== Central carbon metabolites in human HepG2 cells across doses of the mitochondrial uncoupler OPC-163493 ==

HepG2 human hepatoma cells were exposed for 30 minutes to DMSO or to 1, 3 or 10 µM OPC-163493 in serum-free, high-glucose medium. Their polar metabolites were then measured by targeted capillary electrophoresis–mass spectrometry. OPC-163493 is a mitochondrial uncoupler that is taken up mainly by the liver and kidneys. It lets protons leak back across the inner mitochondrial membrane, so respiration runs faster while less ATP is made per unit of oxygen.

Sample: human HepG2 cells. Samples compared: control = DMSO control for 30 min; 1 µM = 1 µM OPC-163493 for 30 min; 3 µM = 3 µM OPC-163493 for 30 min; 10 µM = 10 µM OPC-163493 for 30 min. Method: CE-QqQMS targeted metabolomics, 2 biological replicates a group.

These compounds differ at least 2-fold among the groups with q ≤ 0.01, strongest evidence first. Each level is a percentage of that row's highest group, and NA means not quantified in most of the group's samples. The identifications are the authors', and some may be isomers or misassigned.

molecule,control,1 µM,3 µM,10 µM
Fumaric acid,100,95,68,3
N-Carbamoylaspartic acid,100,79,59,23
Malic acid,100,84,73,34
PRPP,86,94,100,36
Dihydroxyacetone phosphate,100,90,68,32
NADH,100,77,55,41

Most of the rows that vary fall mainly at 10 µM, with smaller or no drops at the lower doses. Fumarate falls almost completely at that dose, and malate, dihydroxyacetone phosphate, N-carbamoylaspartate and NADH fall to about a quarter to two fifths of control. PRPP behaves differently: it stays near its peak up to 3 µM and drops only at the highest dose.